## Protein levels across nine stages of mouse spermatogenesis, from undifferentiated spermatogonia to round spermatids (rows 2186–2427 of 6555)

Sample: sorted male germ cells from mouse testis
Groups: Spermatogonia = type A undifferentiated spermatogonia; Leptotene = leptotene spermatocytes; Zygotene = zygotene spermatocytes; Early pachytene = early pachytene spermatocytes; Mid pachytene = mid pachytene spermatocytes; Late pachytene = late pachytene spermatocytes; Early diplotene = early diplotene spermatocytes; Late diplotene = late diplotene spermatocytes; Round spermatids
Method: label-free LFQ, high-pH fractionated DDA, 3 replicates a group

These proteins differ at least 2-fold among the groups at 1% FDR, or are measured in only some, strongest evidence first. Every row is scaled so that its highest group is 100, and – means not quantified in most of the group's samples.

gene	description	Spermatogonia	Leptotene	Zygotene	Early pachytene	Mid pachytene	Late pachytene	Early diplotene	Late diplotene	Round spermatids
Iqgap1	Ras GTPase-activating-like protein IQGAP1	100	56	41	33	26	25	31	38	53
Syap1	Synapse-associated protein 1	51	86	100	85	40	32	28	24	31
Dcaf5	DDB1- and CUL4-associated factor 5	70	73	7	25	82	100	96	76	83
Sp1	Transcription factor Sp1	78	100	83	54	–	–	–	–	7
Slc25a40	Mitochondrial glutathione transporter SLC25A40	7	17	48	54	68	42	100	59	64
Dctn4	Dynactin subunit 4	41	24	27	29	66	84	100	93	99
Pole3	DNA polymerase epsilon subunit 3	14	20	12	20	47	50	72	100	50
Cpeb1	Cytoplasmic polyadenylation element-binding protein 1	9	100	32	22	12	5	–	–	6
Shpk	Sedoheptulokinase	16	21	26	14	38	100	71	35	36
Snx4	Sorting nexin-4	100	38	26	26	22	20	26	15	11
Cox6b1	Cytochrome c oxidase subunit 6B1	100	22	28	22	31	38	20	18	23
Lrrc42	Leucine-rich repeat-containing protein 42	54	100	59	39	42	48	22	7	27
Mical3	[F-actin]-monooxygenase MICAL3	29	13	13	2	26	41	100	76	61
Atox1	Copper transport protein ATOX1	38	23	35	40	50	47	75	97	100
Creb1	Cyclic AMP-responsive element-binding protein 1	100	78	55	46	37	22	20	18	22
Ccdc92	Coiled-coil domain-containing protein 92	21	27	28	41	100	86	69	67	63
Ccdc66	Coiled-coil domain-containing protein 66	12	24	17	45	100	88	22	8	21
Rilpl1	RILP-like protein 1	100	–	8	–	–	–	8	7	12
Serpina3k	Serine protease inhibitor A3K	–	100	31	7	–	–	4	–	–
Rcl1	RNA 3'-terminal phosphate cyclase-like protein	100	86	61	69	41	39	24	23	25
Klc1	Kinesin light chain 1	33	100	48	38	14	17	15	6	6
Alcam	CD166 antigen	2	16	100	63	11	3	10	41	13
Gdi1	Rab GDP dissociation inhibitor alpha	40	100	68	47	31	18	18	18	22
Psmb6	Proteasome subunit beta type-6	56	40	19	27	62	83	100	74	84
Ninl	Ninein-like protein	14	–	–	–	14	65	82	100	54
Pld3	5'-3' exonuclease PLD3	50	49	67	100	20	6	6	16	28
Polr3h	DNA-directed RNA polymerase III subunit RPC8	4	100	33	8	6	8	2	16	14
Id4	DNA-binding protein inhibitor ID-4	100	–	–	26	67	51	24	12	19
Ppp1r7	Protein phosphatase 1 regulatory subunit 7	22	56	28	25	23	45	63	61	100
Them6	Protein THEM6	32	100	99	98	23	20	10	4	13
Spint2	Kunitz-type protease inhibitor 2	–	14	43	100	75	17	10	21	20
Epn1	Epsin-1	55	100	29	28	11	4	–	5	12
Vps35l	VPS35 endosomal protein-sorting factor-like	82	100	58	52	27	23	15	13	23
Stk25	Serine/threonine-protein kinase 25	20	74	66	49	63	78	90	100	98
Togaram1	TOG array regulator of axonemal microtubules protein 1	4	4	100	8	6	6	–	–	14
Mtarc2	Mitochondrial amidoxime reducing component 2	100	56	74	81	27	21	15	20	25
Itfg1	T-cell immunomodulatory protein	52	12	100	93	34	26	17	21	39
Imp4	U3 small nucleolar ribonucleoprotein protein IMP4	95	100	88	90	52	34	39	23	21
Cstb	Cystatin-B	100	85	46	41	18	19	7	17	12
Catsperg2	Cation channel sperm-associated auxiliary subunit gamma 2	–	–	–	–	11	35	47	100	69
Kif2c	Kinesin-like protein KIF2C	49	29	30	29	68	81	73	100	58
Nktr	NK-tumor recognition protein	19	28	34	39	37	51	57	58	100
Ddx52	Probable ATP-dependent RNA helicase DDX52	100	64	89	72	51	27	17	18	18
Cby1	Protein chibby homolog 1	9	–	–	6	100	94	80	80	32
Srpk2	SRSF protein kinase 2	37	17	26	49	98	100	98	74	60
Lims1/Lims2	LIM and senescent cell antigen-like-containing domain protein 1	100	67	49	54	17	11	9	19	15
Igbp1	Immunoglobulin-binding protein 1	100	1	5	2	–	–	–	–	–
Rev3l	DNA polymerase zeta catalytic subunit	36	100	100	68	14	9	–	28	12
Dhrs1	Dehydrogenase/reductase SDR family member 1	23	25	22	31	53	70	74	89	100
Pak1ip1	p21-activated protein kinase-interacting protein 1	100	91	74	50	54	40	28	20	20
Mga	MAX gene-associated protein	100	9	2	2	<1	2	4	4	12
Rint1	RAD50-interacting protein 1	18	29	36	45	74	76	77	100	58
Pes1	Pescadillo homolog	100	85	85	86	48	38	27	23	36
Znf687	Zinc finger protein 687	100	34	20	19	8	5	15	7	8
Suv39h2	Histone-lysine N-methyltransferase SUV39H2	45	69	100	63	21	12	17	15	26
Psd3	PH and SEC7 domain-containing protein 3	43	35	35	24	10	17	30	30	100
Gpsm1	G-protein-signaling modulator 1	50	100	25	21	4	<1	36	–	5
Fech	Ferrochelatase, mitochondrial	23	72	100	70	43	41	44	40	29
Tjp1	Tight junction protein 1	100	26	31	43	40	42	31	22	30
Ssr1	Translocon-associated protein subunit alpha	24	40	100	90	59	48	33	35	21
Gss	Glutathione synthetase	65	100	63	54	36	31	24	24	29
Txn	Thioredoxin	100	57	17	14	14	12	13	10	23
Rbm12b2	RNA-binding protein 12B-B	24	25	35	44	57	75	87	100	76
Znf638	Zinc finger protein 638	29	31	37	41	65	79	89	100	78
Rps19bp1	Active regulator of SIRT1	87	100	63	58	49	37	27	16	28
Lxn	Latexin	100	27	9	13	13	12	7	10	7
Rbm38	RNA-binding protein 38	100	91	38	50	16	21	–	40	9
Dazl	Deleted in azoospermia-like	42	61	49	86	100	65	33	23	30
Yrdc	Threonylcarbamoyl-AMP synthase	21	26	51	42	83	92	100	94	95
Parp14	Protein mono-ADP-ribosyltransferase PARP14	100	–	–	2	8	24	28	43	28
Raver1	Ribonucleoprotein PTB-binding 1	34	41	25	34	60	84	100	98	83
Cenpp	Centromere protein P	19	21	32	38	60	52	76	100	68
Znrd2	Protein ZNRD2	20	34	33	30	87	100	63	39	68
Chid1	Chitinase domain-containing protein 1	19	36	100	86	47	46	57	62	89
Lrriq4	Leucine-rich repeat and IQ domain-containing protein 4	8	–	–	18	13	–	–	2	100
F13a1	Coagulation factor XIII A chain	100	2	1	12	<1	–	<1	5	–
Pdia6	Protein disulfide-isomerase A6	20	42	72	90	62	48	63	100	77
Tpd52l2	Tumor protein D54	100	76	66	58	54	37	28	17	33
Snx1	Sorting nexin-1	28	39	42	56	100	87	86	65	77
Cdc45	Cell division control protein 45 homolog	61	100	84	36	33	30	26	21	21
Syce1	Synaptonemal complex central element protein 1	25	55	64	69	100	83	79	90	100
Gtf2i	General transcription factor II-I	79	63	28	39	81	99	100	93	96
Diaph1	Protein diaphanous homolog 1	100	79	61	42	22	26	26	33	38
Sfmbt2	Scm-like with four MBT domains protein 2	100	83	11	6	20	27	23	21	13
Fmo5	Flavin-containing monooxygenase 5	100	52	80	55	16	16	12	18	32
Eml4	Echinoderm microtubule-associated protein-like 4	100	48	45	34	23	23	30	37	32
Stx18	Syntaxin-18	13	26	47	54	66	62	80	100	78
Qsox1	Sulfhydryl oxidase 1	7	11	38	91	54	34	44	54	100
Papolb	Poly(A) polymerase beta	–	–	–	–	9	16	53	49	100
Sgpp1	Sphingosine-1-phosphate phosphatase 1	10	–	–	–	46	100	50	52	31
Cpne1	Copine-1	100	64	45	45	34	25	30	24	29
Elp1	Elongator complex protein 1	100	94	64	57	47	39	33	29	32
Mrfap1	MORF4 family-associated protein 1	46	27	16	31	31	16	24	39	100
Edem2	ER degradation-enhancing alpha-mannosidase-like protein 2	12	22	100	61	5	–	–	–	–
Eif2ak2	Interferon-induced, double-stranded RNA-activated protein kinase	98	7	9	10	15	17	25	69	100
Tatdn3	Putative deoxyribonuclease TATDN3	10	20	19	23	39	62	72	100	68
Pdia5	Protein disulfide-isomerase A5	66	78	100	79	28	15	15	23	28
Rpn2	Dolichyl-diphosphooligosaccharide--protein glycosyltransferase subunit 2	26	43	100	87	67	56	61	85	69
Ankrd40	Ankyrin repeat domain-containing protein 40	11	32	81	79	100	56	21	11	17
Fbh1	F-box DNA helicase 1	62	100	25	19	19	12	32	55	7
Racgap1	Rac GTPase-activating protein 1	29	70	100	62	47	38	26	27	31
Atg4c	Cysteine protease ATG4C	–	–	2	–	9	8	19	45	100
Acsl3	Fatty acid CoA ligase Acsl3	46	25	28	30	35	53	66	100	68
Cyfip2	Cytoplasmic FMR1-interacting protein 2	100	40	32	26	13	5	9	–	9
Washc4	WASH complex subunit 4	64	81	100	72	42	30	20	13	21
Cmpk1	UMP-CMP kinase	78	100	68	57	37	29	26	21	30
Tmbim6	Bax inhibitor 1	78	9	35	100	28	5	–	–	39
Ncor2	Nuclear receptor corepressor 2	100	14	5	21	9	4	15	25	24
Rrp8	Ribosomal RNA-processing protein 8	38	100	62	43	15	5	–	85	8
Hsd17b7	3-keto-steroid reductase/17-beta-hydroxysteroid dehydrogenase 7	82	60	100	84	29	16	13	13	16
Trap1	Heat shock protein 75 kDa, mitochondrial	38	33	29	47	68	78	100	94	50
Lrrc71	Leucine-rich repeat-containing protein 71	–	–	–	2	4	31	46	100	77
Stk38l	Serine/threonine-protein kinase 38-like	72	100	69	56	33	23	22	15	26
Cstf2	Cleavage stimulation factor subunit 2	66	100	89	77	47	32	25	29	39
Stim2	Stromal interaction molecule 2	30	62	100	80	22	20	24	12	10
Actbl2	Beta-actin-like protein 2	8	–	2	3	4	5	100	5	3
Phka2	Phosphorylase b kinase regulatory subunit alpha, liver isoform	35	100	71	23	8	13	6	–	10
Mterf3	Transcription termination factor 3, mitochondrial	11	7	18	51	74	71	86	100	29
Chpf	Chondroitin sulfate synthase 2	14	3	45	80	9	7	100	6	15
Ccdc158	Coiled-coil domain-containing protein 158	7	3	12	16	58	55	54	51	100
Maz	Myc-associated zinc finger protein	75	40	32	100	79	57	42	13	25
Mrnip	MRN complex-interacting protein	13	29	21	23	84	100	75	43	40
Ggnbp2	Gametogenetin-binding protein 2	25	22	20	29	41	43	62	97	100
Wdr6	tRNA (34-2'-O)-methyltransferase regulator WDR6	100	56	20	40	65	46	46	34	27
Vat1	Synaptic vesicle membrane protein VAT-1 homolog	100	63	64	46	34	23	22	28	41
Fkbp1a	Peptidyl-prolyl cis-trans isomerase FKBP1A	55	32	22	17	35	46	36	67	100
Xylb	Xylulose kinase	53	100	84	56	41	31	24	18	29
Taf1	Transcription initiation factor TFIID subunit 1	31	78	100	72	30	22	17	20	20
Nucks1	Nuclear ubiquitous casein and cyclin-dependent kinase substrate 1	52	60	100	87	21	21	14	12	48
Ube2s	Ubiquitin-conjugating enzyme E2 S	22	29	83	63	100	87	66	49	58
Slc47a2	Multidrug and toxin extrusion protein 2	13	15	2	3	31	45	55	100	59
Cep41	Centrosomal protein of 41 kDa	28	28	21	12	26	22	23	38	100
Golm2	Protein GOLM2	100	19	16	19	15	41	44	75	54
Gid8	Glucose-induced degradation protein 8 homolog	33	22	25	43	75	57	69	81	100
Inpp5k	Inositol polyphosphate 5-phosphatase K	16	12	37	37	48	67	95	84	100
Wbp11	WW domain-binding protein 11	40	37	28	39	59	75	72	89	100
Tom1	Target of Myb1 membrane trafficking protein	28	21	28	38	40	45	64	83	100
Mapk12	Mitogen-activated protein kinase 12	100	–	–	–	–	–	–	<1	–
Elavl1	ELAV-like protein 1	28	25	33	34	59	56	86	100	90
Agtrap	Type-1 angiotensin II receptor-associated protein	70	46	13	28	100	56	81	56	95
Sh3bgrl3	SH3 domain-binding glutamic acid-rich-like protein 3	100	84	53	36	23	16	13	17	8
Snx13	Sorting nexin-13	18	11	100	90	78	81	61	82	71
Iqsec1	IQ motif and SEC7 domain-containing protein 1	27	44	100	30	7	8	11	17	35
Tgfbrap1	Transforming growth factor-beta receptor-associated protein 1	56	100	88	61	50	17	14	10	17
Q8R092	Protein C1orf43 homolog	15	14	56	100	50	30	16	15	23
Mb21d2	Nucleotidyltransferase MB21D2	100	23	12	12	6	5	8	13	9
Banf2	Barrier-to-autointegration factor-like protein	–	–	5	3	–	–	–	–	100
Wdr47	WD repeat-containing protein 47	23	56	100	83	73	67	64	49	52
Gmcl1	Germ cell-less protein-like 1	7	–	–	20	37	54	62	100	27
Stk24	Serine/threonine-protein kinase 24	100	29	28	23	16	18	24	32	28
Klhl9	Kelch-like protein 9	31	4	16	37	100	63	37	30	21
Adh1	Alcohol dehydrogenase 1	100	2	–	–	–	–	–	–	–
Fth1	Ferritin heavy chain	24	66	100	73	55	54	56	46	58
Commd5	COMM domain-containing protein 5	96	99	100	41	39	33	12	14	–
Arhgef12	Rho guanine nucleotide exchange factor 12	100	60	60	36	30	17	9	9	9
Slc7a6	Y+L amino acid transporter 2	18	55	100	90	53	38	27	22	26
Ptpra	Receptor-type tyrosine-protein phosphatase alpha	96	99	100	62	10	6	–	–	6
Map1a	Microtubule-associated protein 1A	100	18	15	17	15	16	15	3	13
Snx3	Sorting nexin-3	82	83	19	41	75	49	64	75	100
Fut11	GDP-fucose protein O-fucosyltransferase 4	100	28	25	22	5	3	–	–	2
Ttc9c	Tetratricopeptide repeat protein 9C	100	82	21	24	–	5	–	7	25
Ada	Adenosine deaminase	100	5	–	–	–	–	3	5	–
Cdc42ep4	Cdc42 effector protein 4	25	7	–	19	46	79	92	100	47
Ppp1r12b	Protein phosphatase 1 regulatory subunit 12B	19	88	80	54	100	90	22	7	25
Fam241b	Protein FAM241B	100	14	9	9	–	–	–	4	–
Znf516	Zinc finger protein 516	100	24	9	24	35	25	11	10	18
Tln2	Talin-2	100	99	71	45	20	9	19	39	37
Znf462	Zinc finger protein 462	100	6	–	<1	–	2	2	<1	<1
Matr3	Matrin-3	31	35	37	39	60	77	91	100	98
Brsk2	Serine/threonine-protein kinase BRSK2	46	100	30	19	5	–	–	–	–
Brd4	Bromodomain-containing protein 4	100	85	33	32	28	36	28	21	33
Eef1akmt1	EEF1A lysine methyltransferase 1	50	11	12	15	62	68	100	59	77
Usp47	Ubiquitin carboxyl-terminal hydrolase 47	28	66	75	76	99	100	78	76	98
Adpgk	ADP-dependent glucokinase	36	51	100	85	44	28	36	22	30
Epb41	Protein 4.1	100	60	62	21	3	3	4	3	2
Gmps	GMP synthase [glutamine-hydrolyzing]	36	39	26	25	37	44	49	60	100
Sqle	Squalene monooxygenase	91	18	29	18	14	32	49	70	100
Pcyox1	Prenylcysteine oxidase 1	98	100	79	65	32	18	14	18	25
Nrm	Nurim	42	34	100	99	13	12	–	9	49
Nsmce2	E3 SUMO-protein ligase NSE2	16	38	36	29	46	66	80	100	79
Glb1l	Beta-galactosidase-1-like protein	10	7	6	12	35	76	95	81	100
Map7	Ensconsin	17	31	22	32	44	63	100	82	95
Uxt	Protein UXT	90	86	100	64	33	25	27	18	22
Gng12	Guanine nucleotide-binding protein G(I)/G(S)/G(O) subunit gamma-12	54	77	100	65	40	23	19	19	28
Lonp1	Lon protease homolog, mitochondrial	100	49	56	48	30	26	27	27	26
Mindy3	Ubiquitin carboxyl-terminal hydrolase MINDY-3	20	22	32	40	67	69	78	100	80
Dctn3	Dynactin subunit 3	20	29	30	40	69	80	100	100	98
Ccdc87	Coiled-coil domain-containing protein 87	–	–	–	–	11	32	44	64	100
Rec8	Meiotic recombination protein REC8 homolog	–	100	54	31	24	14	8	16	36
Cdc42ep3	Cdc42 effector protein 3	–	–	–	3	39	70	91	100	33
Trim6	Tripartite motif-containing protein 6	100	2	<1	1	–	–	2	5	4
Sorl1	Sortilin-related receptor	8	77	100	7	1	1	–	2	–
Tmem120a	Transmembrane protein 120A	30	16	23	29	49	53	62	100	98
Smad4	Mothers against decapentaplegic homolog 4	80	100	76	89	17	8	13	12	9
Maged1	Melanoma-associated antigen D1	100	11	3	<1	–	2	2	5	2
Gpat2	Glycerol-3-phosphate acyltransferase 2, mitochondrial	51	24	45	82	85	87	100	95	61
Cbr1	Carbonyl reductase [NADPH] 1	100	43	30	26	44	76	91	84	85
Srm	Spermidine synthase	100	62	50	39	34	31	21	23	28
Efr3a	Protein EFR3 homolog A	18	63	100	86	33	38	27	34	62
Utp3	Something about silencing protein 10	100	57	61	57	55	37	30	21	19
E2f5	Transcription factor E2F5	86	85	100	88	71	8	–	–	31
Hnrnpa3	Heterogeneous nuclear ribonucleoprotein A3	51	39	28	39	51	60	63	86	100
Katna1	Katanin p60 ATPase-containing subunit A1	54	100	80	45	35	28	24	18	28
Sorcs2	VPS10 domain-containing receptor SorCS2	100	–	–	7	–	2	–	–	–
Sin3a	Paired amphipathic helix protein Sin3a	100	55	52	57	49	42	31	24	28
Ppp1cc	Serine/threonine-protein phosphatase PP1-gamma catalytic subunit	21	21	18	13	19	39	62	100	68
mt-Co3/Cerk	Cytochrome c oxidase subunit 3	30	10	13	34	49	100	86	80	64
Tmem30a	Cell cycle control protein 50A	16	26	47	77	78	100	89	77	75
Eci1	Enoyl-CoA delta isomerase 1, mitochondrial	39	87	100	86	32	24	25	24	28
Myo9a	Unconventional myosin-IXa	27	54	100	72	43	54	77	97	78
Aacs	Acetoacetyl-CoA synthetase	100	45	22	27	47	66	66	53	49
Rrp7a	Ribosomal RNA-processing protein 7 homolog A	100	72	87	67	24	19	8	6	8
Mlkl	Mixed lineage kinase domain-like protein	–	–	7	6	6	22	22	38	100
Poglut2	Protein O-glucosyltransferase 2	100	42	37	22	9	8	6	–	–
Irak1bp1	Interleukin-1 receptor-associated kinase 1-binding protein 1	9	2	16	20	88	100	89	75	33
Ak4	Adenylate kinase 4, mitochondrial	100	57	59	51	27	16	18	17	18
Magt1	Dolichyl-diphosphooligosaccharide--protein glycosyltransferase subunit MAGT1	79	81	100	84	27	19	20	15	21
Rwdd2a	RWD domain-containing protein 2A	–	9	13	15	12	34	100	54	76
Bola3	BolA-like protein 3	10	21	44	52	67	60	71	100	88
Gsk3b	Glycogen synthase kinase-3 beta	100	72	44	27	22	25	19	21	32
Scrn2	Secernin-2	40	100	55	41	32	22	15	22	30
Mgat2	Alpha-1,6-mannosyl-glycoprotein 2-beta-N-acetylglucosaminyltransferase	13	41	74	100	73	73	84	57	36
Sod2	Superoxide dismutase [Mn], mitochondrial	26	48	65	63	60	62	67	97	100
Ltv1	Protein LTV1 homolog	47	100	95	31	35	31	16	10	29
Sppl2c	Signal peptide peptidase-like 2C	–	–	2	3	–	–	–	–	100
Tbc1d9b	TBC1 domain family member 9B	22	55	100	64	41	19	25	17	27
Hipk4	Homeodomain-interacting protein kinase 4	–	–	–	–	–	2	–	–	100
Selenot	Thioredoxin reductase-like selenoprotein T	13	24	26	96	52	43	76	100	70
Rab21	Ras-related protein Rab-21	20	19	39	50	74	79	96	100	83
Chmp2a	Charged multivesicular body protein 2a	80	25	26	18	34	31	48	58	100
Hsd17b12	Very-long-chain 3-oxoacyl-CoA reductase	100	38	82	83	38	29	25	28	32
Ogfr	Opioid growth factor receptor	48	22	30	70	100	83	90	81	78
Asph	Aspartyl/asparaginyl beta-hydroxylase	100	76	72	53	24	15	11	16	19
Smpd1	Sphingomyelin phosphodiesterase	10	24	61	100	21	13	8	9	11
Npat	Protein NPAT	56	100	60	25	19	13	13	7	8
Nab1	NGFI-A-binding protein 1	100	2	14	3	–	–	7	–	–
Wdr89	WD repeat-containing protein 89	100	70	56	58	21	23	18	19	24
Pccb	Propionyl-CoA carboxylase beta chain, mitochondrial	100	6	6	7	3	–	–	–	15
Tsc22d1	TSC22 domain family protein 1	40	18	14	12	43	92	96	100	72
Tbc1d15	TBC1 domain family member 15	40	44	29	42	58	59	67	92	100
Tbc1d10b	TBC1 domain family member 10B	58	89	100	77	35	23	13	12	18
Cox5b	Cytochrome c oxidase subunit 5B, mitochondrial	39	24	28	36	43	51	73	100	85